## Guinea pig left ventricle proteome in pressure-overload heart failure with and without p38 MAPK inhibition

Guinea pigs underwent either sham surgery or ascending aortic constriction combined with daily isoproterenol, a beta-adrenergic agonist, given through an implanted pump. This drives the heart from hypertrophy into failure. A third group received the same failure protocol plus SB, a p38 MAPK inhibitor delivered by osmotic pump at 0.5 mg/kg/day, to test whether blocking this stress-activated kinase alters disease progression. Proteins were measured in the left ventricular free wall.

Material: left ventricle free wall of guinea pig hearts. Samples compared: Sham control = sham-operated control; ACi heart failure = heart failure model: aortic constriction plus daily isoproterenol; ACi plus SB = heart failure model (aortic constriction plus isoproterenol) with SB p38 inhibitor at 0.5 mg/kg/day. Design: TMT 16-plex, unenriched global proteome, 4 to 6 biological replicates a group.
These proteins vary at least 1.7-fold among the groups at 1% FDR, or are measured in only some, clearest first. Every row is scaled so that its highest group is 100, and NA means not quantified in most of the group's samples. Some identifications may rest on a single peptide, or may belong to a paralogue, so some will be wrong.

musculoskeletal embryonic nuclear protein 1 (Mustn1): Sham control = 17, ACi heart failure = 100, ACi plus SB = 81; protein S100-A1 (S100a1): Sham control = 28, ACi heart failure = 100, ACi plus SB = 74; vesicle-associated membrane protein 5 isoform X1 (Vamp5): Sham control = 30, ACi heart failure = 100, ACi plus SB = 88; ankyrin repeat domain-containing protein 1 (Ankrd1): Sham control = 31, ACi heart failure = 100, ACi plus SB = 89; diphosphoinositol polyphosphate phosphohydrolase 2 isoform X1 (Nudt4): Sham control = 100, ACi heart failure = 31, ACi plus SB = 35; four and a half LIM domains protein 1 isoform X3 (Fhl1): Sham control = 32, ACi heart failure = 100, ACi plus SB = 90; immunoglobulin superfamily member 1 isoform X1 (Igsf1): Sham control = 100, ACi heart failure = 26, ACi plus SB = 34; xin actin-binding repeat-containing protein 2 (XIRP2): Sham control = 25, ACi heart failure = 100, ACi plus SB = 71; myosin-6 (Myh6): Sham control = 100, ACi heart failure = 36, ACi plus SB = 28; nebulin-related-anchoring protein isoform X1 (Nrap): Sham control = 28, ACi heart failure = 100, ACi plus SB = 76; hexokinase-2 (Hk2): Sham control = 40, ACi heart failure = 100, ACi plus SB = 88; protein S100-A9 (S100a9): Sham control = 27, ACi heart failure = 100, ACi plus SB = 56; glycerol-3-phosphate dehydrogenase (Gpd1): Sham control = 100, ACi heart failure = 30, ACi plus SB = 43; putative alpha-1-antitrypsin-related protein (SERPINA1): Sham control = 27, ACi heart failure = 100, ACi plus SB = 58; beta-synuclein (Sncb): Sham control = 100, ACi heart failure = 29, ACi plus SB = 32.
2-iminobutanoate/2-iminopropanoate deaminase isoform X1 (Rida): Sham control = 35, ACi heart failure = 97, ACi plus SB = 100; protein kinase C theta type (Prkcq): Sham control = 34, ACi heart failure = 100, ACi plus SB = 98; lactotransferrin (Ltf): Sham control = 34, ACi heart failure = 100, ACi plus SB = 68; nebulin (Neb): Sham control = 38, ACi heart failure = 100, ACi plus SB = 76; GRAM domain-containing protein 2B isoform X1 (Gramd2b): Sham control = 36, ACi heart failure = 100, ACi plus SB = 88; cytochrome c oxidase assembly factor 4 homolog, mitochondrial (COA4): Sham control = 100, ACi heart failure = 44, ACi plus SB = 37; sodium/potassium-transporting ATPase subunit alpha-2 (Atp1a2): Sham control = 39, ACi heart failure = 100, ACi plus SB = 94; 4-aminobutyrate aminotransferase, mitochondrial (Abat): Sham control = 100, ACi heart failure = 39, ACi plus SB = 39; histone-lysine N-methyltransferase 2D isoform X1 (Kmt2d): Sham control = 100, ACi heart failure = 45, ACi plus SB = 54; latent-transforming growth factor beta-binding protein 2 isoform X1 (Ltbp2): Sham control = 38, ACi heart failure = 100, ACi plus SB = 89; dysferlin isoform X1 (Dysf): Sham control = 42, ACi heart failure = 100, ACi plus SB = 85; galectin-3 (Lgals3): Sham control = 42, ACi heart failure = 100, ACi plus SB = 77; serum amyloid A-3 protein-like (SAA1): Sham control = 30, ACi heart failure = 100, ACi plus SB = 53; von Willebrand factor isoform X1 (Vwf): Sham control = 42, ACi heart failure = 100, ACi plus SB = 74; versican core protein (Vcan): Sham control = 41, ACi heart failure = 100, ACi plus SB = 95.
transthyretin (Ttr): Sham control = 100, ACi heart failure = 42, ACi plus SB = 47; cartilage intermediate layer protein 1 isoform X1 (Cilp): Sham control = 41, ACi heart failure = 100, ACi plus SB = 83; GTP-binding protein Di-Ras2 (Diras2): Sham control = 100, ACi heart failure = 39, ACi plus SB = 45; plasmalemma vesicle-associated protein (Plvap): Sham control = 45, ACi heart failure = 100, ACi plus SB = 78; retinol-binding protein 4 (Rbp4): Sham control = 100, ACi heart failure = 43, ACi plus SB = 61; tubulin polymerization-promoting protein (Tppp): Sham control = 100, ACi heart failure = 47, ACi plus SB = 56; NADH dehydrogenase [ubiquinone] 1 alpha subcomplex subunit 4-like 2 (Ndufa4l2): Sham control = 42, ACi heart failure = 100, ACi plus SB = 100; pterin-4-alpha-carbinolamine dehydratase (Pcbd1): Sham control = 100, ACi heart failure = 44, ACi plus SB = 54; insulin-like growth factor-binding protein 7 (Igfbp7): Sham control = 43, ACi heart failure = 100, ACi plus SB = 72; liver carboxylesterase 1-like (CES1): Sham control = 100, ACi heart failure = 48, ACi plus SB = 56; tenascin isoform X1 (Tnc): Sham control = 39, ACi heart failure = 100, ACi plus SB = 100; WD repeat-containing protein 78 isoform X2 (Wdr78): Sham control = 42, ACi heart failure = 100, ACi plus SB = 85; xin actin-binding repeat-containing protein 1 (XIRP1): Sham control = 48, ACi heart failure = 100, ACi plus SB = 85; biglycan (Bgn): Sham control = 41, ACi heart failure = 100, ACi plus SB = 99; ankyrin repeat domain-containing protein 2 isoform X1 (Ankrd2): Sham control = 48, ACi heart failure = 100, ACi plus SB = 95.
hydroxyacid-oxoacid transhydrogenase, mitochondrial isoform X1 (Adhfe1): Sham control = 100, ACi heart failure = 47, ACi plus SB = 55; filamin-C isoform X1 (Flnc): Sham control = 50, ACi heart failure = 100, ACi plus SB = 89; four and a half LIM domains protein 2 isoform X1 (Fhl2): Sham control = 100, ACi heart failure = 49, ACi plus SB = 59; dnaJ homolog subfamily B member 5 (Dnajb5): Sham control = 49, ACi heart failure = 100, ACi plus SB = 90; tetratricopeptide repeat protein 38 (Ttc38): Sham control = 100, ACi heart failure = 54, ACi plus SB = 72; DET1 homolog isoform X1 (Det1): Sham control = 100, ACi heart failure = 46, ACi plus SB = 67; growth arrest-specific protein 6 isoform X1 (Gas6): Sham control = 100, ACi heart failure = 50, ACi plus SB = 60; calponin-1 (Cnn1): Sham control = 45, ACi heart failure = 100, ACi plus SB = 92; ras-related protein R-Ras2 (Rras2): Sham control = 52, ACi heart failure = 100, ACi plus SB = 80; beta-mannosidase (Manba): Sham control = 100, ACi heart failure = 56, ACi plus SB = 53; latent-transforming growth factor beta-binding protein 1 isoform X1 (Ltbp1): Sham control = 49, ACi heart failure = 100, ACi plus SB = 86; 15 kDa protein B-like (CAMP): Sham control = 44, ACi heart failure = 100, ACi plus SB = 78; death-associated protein kinase 3 (Dapk3): Sham control = 51, ACi heart failure = 100, ACi plus SB = 95; histone H1.3 (H1-3): Sham control = 47, ACi heart failure = 100, ACi plus SB = 86; lipase maturation factor 2 (Lmf2): Sham control = 53, ACi heart failure = 100, ACi plus SB = 97.
nestin (Nes): Sham control = 46, ACi heart failure = 100, ACi plus SB = 79; serine/threonine-protein kinase VRK1 isoform X3 (Vrk1): Sham control = 44, ACi heart failure = 97, ACi plus SB = 100; Guanylyl cyclase C (GUCY2C): Sham control = 53, ACi heart failure = 100, ACi plus SB = 84; BMP-2-inducible protein kinase (Bmp2k): Sham control = 53, ACi heart failure = 100, ACi plus SB = 80; tyrosine-protein kinase BAZ1B (Baz1b): Sham control = 54, ACi heart failure = 100, ACi plus SB = 93; histone H1.1 (H1-1): Sham control = 46, ACi heart failure = 100, ACi plus SB = 89; alanine aminotransferase 1 (Gpt): Sham control = 100, ACi heart failure = 50, ACi plus SB = 63; ribosomal protein S6 kinase alpha-1 isoform X1 (Rps6ka1): Sham control = 54, ACi heart failure = 89, ACi plus SB = 100; cytosolic 10-formyltetrahydrofolate dehydrogenase (Aldh1l1): Sham control = 100, ACi heart failure = 55, ACi plus SB = 62; peroxisomal acyl-coenzyme A oxidase 3 (Acox3): Sham control = 51, ACi heart failure = 82, ACi plus SB = 100; ribosome biogenesis regulatory protein homolog (Rrs1): Sham control = 53, ACi heart failure = 100, ACi plus SB = 84; nucleolar RNA helicase 2 (Ddx21): Sham control = 51, ACi heart failure = 100, ACi plus SB = 88; reticulon-1 isoform X1 (Rtn1): Sham control = 55, ACi heart failure = 100, ACi plus SB = 80; ribosomal L1 domain-containing protein 1 (Rsl1d1): Sham control = 52, ACi heart failure = 100, ACi plus SB = 84; protein S100-A4 (S100a4): Sham control = 50, ACi heart failure = 100, ACi plus SB = 100.
THAP domain-containing protein 4 isoform X1 (Thap4): Sham control = 100, ACi heart failure = 55, ACi plus SB = 66; ribosomal protein S6 kinase alpha-5 isoform X1 (Rps6ka5): Sham control = 100, ACi heart failure = 55, ACi plus SB = 53; thiamin pyrophosphokinase 1 isoform X1 (Tpk1): Sham control = 100, ACi heart failure = 53, ACi plus SB = 62; retinal dehydrogenase 1 (LOC100733140): Sham control = 100, ACi heart failure = 55, ACi plus SB = 60; protein phosphatase 1 regulatory subunit 12B isoform X9 (Ppp1r12b): Sham control = 56, ACi heart failure = 100, ACi plus SB = 96; desmin (Des): Sham control = 52, ACi heart failure = 100, ACi plus SB = 84; inositol hexakisphosphate and diphosphoinositol-pentakisphosphate kinase 2 (Ppip5k2): Sham control = 100, ACi heart failure = 60, ACi plus SB = 54; Alpha-2-HS-glycoprotein (AHSG): Sham control = 100, ACi heart failure = 59, ACi plus SB = 55; glycerol-3-phosphate acyltransferase 3 (Gpat3): Sham control = 56, ACi heart failure = 100, ACi plus SB = 98; inter-alpha-trypsin inhibitor heavy chain H3 isoform X1 (Itih3): Sham control = 47, ACi heart failure = 100, ACi plus SB = 60; DNA topoisomerase 1 (Top1): Sham control = 54, ACi heart failure = 100, ACi plus SB = 90; microtubule-associated tumor suppressor candidate 2 isoform X1 (Mtus2): Sham control = 58, ACi heart failure = 100, ACi plus SB = 88; FXYD domain-containing ion transport regulator 5 isoform X1 (Fxyd5): Sham control = 54, ACi heart failure = 100, ACi plus SB = 79; phosphatidylinositide phosphatase SAC2 (Inpp5f): Sham control = 56, ACi heart failure = 100, ACi plus SB = 78; angiotensinogen (Agt): Sham control = 100, ACi heart failure = 60, ACi plus SB = 51.
SH3 and PX domain-containing protein 2B isoform X1 (Sh3pxd2b): Sham control = 55, ACi heart failure = 100, ACi plus SB = 92; myosin light chain kinase 3 isoform X3 (Mylk3): Sham control = 100, ACi heart failure = 54, ACi plus SB = 60; myb-binding protein 1A (Mybbp1a): Sham control = 54, ACi heart failure = 100, ACi plus SB = 89; coiled-coil domain-containing protein 180 (Ccdc180): Sham control = 55, ACi heart failure = 100, ACi plus SB = 93; telethonin (Tcap): Sham control = 55, ACi heart failure = 96, ACi plus SB = 100; sorbin and SH3 domain-containing protein 2 (Sorbs2): Sham control = 52, ACi heart failure = 100, ACi plus SB = 94; EGF domain-specific O-linked N-acetylglucosamine transferase isoform X1 (Eogt): Sham control = 55, ACi heart failure = 100, ACi plus SB = 82; peptidyl-prolyl cis-trans isomerase FKBP11 (Fkbp11): Sham control = 51, ACi heart failure = 100, ACi plus SB = 73; sperm-associated antigen 7 (Spag7): Sham control = 100, ACi heart failure = 55, ACi plus SB = 60; uridine phosphorylase 1 isoform X1 (Upp1): Sham control = 55, ACi heart failure = 100, ACi plus SB = 78; carbonic anhydrase 14 isoform X1 (Ca14): Sham control = 100, ACi heart failure = 54, ACi plus SB = 62; aldo-keto reductase family 1 member B10 (Akr1b10): Sham control = 100, ACi heart failure = 55, ACi plus SB = 56; astrocytic phosphoprotein PEA-15 (Pea15): Sham control = 56, ACi heart failure = 100, ACi plus SB = 87; putative E3 ubiquitin-protein ligase SH3RF2 (Sh3rf2): Sham control = 100, ACi heart failure = 56, ACi plus SB = 61; transcription activator BRG1 (Smarca4): Sham control = 57, ACi heart failure = 100, ACi plus SB = 93.
dopamine beta-hydroxylase (Dbh): Sham control = 100, ACi heart failure = 55, ACi plus SB = 64; CD44 antigen isoform X8 (Cd44): Sham control = 56, ACi heart failure = 100, ACi plus SB = 80; casein kinase I isoform X1 (Csnk1e): Sham control = 55, ACi heart failure = 100, ACi plus SB = 74; collagen alpha-1(VIII) chain (Col8a1): Sham control = 57, ACi heart failure = 100, ACi plus SB = 86; histidine-rich glycoprotein (Hrg): Sham control = 100, ACi heart failure = 55, ACi plus SB = 64; lysophospholipid acyltransferase 7 (Mboat7): Sham control = 54, ACi heart failure = 100, ACi plus SB = 84; sister chromatid cohesion protein PDS5 homolog B (Pds5b): Sham control = 54, ACi heart failure = 100, ACi plus SB = 96; cartilage-associated protein isoform X1 (Crtap): Sham control = 57, ACi heart failure = 100, ACi plus SB = 80; U6 snRNA-associated Sm-like protein LSm5 isoform X1 (Lsm5): Sham control = 100, ACi heart failure = 55, ACi plus SB = 72; histone H1.2 (H1-2): Sham control = 54, ACi heart failure = 100, ACi plus SB = 91; probable 28S rRNA (cytosine(4447)-C(5))-methyltransferase isoform X1 (Nop2): Sham control = 55, ACi heart failure = 100, ACi plus SB = 74; alpha-synuclein (Snca): Sham control = 100, ACi heart failure = 58, ACi plus SB = 56; adipocyte enhancer-binding protein 1 isoform X1 (Aebp1): Sham control = 55, ACi heart failure = 100, ACi plus SB = 80; disabled homolog 2-interacting protein isoform X1 (Dab2ip): Sham control = 57, ACi heart failure = 100, ACi plus SB = 83; C4b-binding protein alpha chain isoform X1 (C4bpa): Sham control = 57, ACi heart failure = 100, ACi plus SB = 73.

Cardiac stress and remodelling proteins peak in the failing ventricle, including ankyrin repeat domain 1, four and a half LIM domains 1, Xirp2 and Nrap, while myosin-6 (alpha-myosin heavy chain) falls to about a third of sham levels. Neutrophil and acute-phase proteins (S100-A9, lactotransferrin, serum amyloid A) also rise, which points to inflammation or blood-borne cells. For most of these proteins, levels in SB-treated hearts lie closer to the failing group than to sham.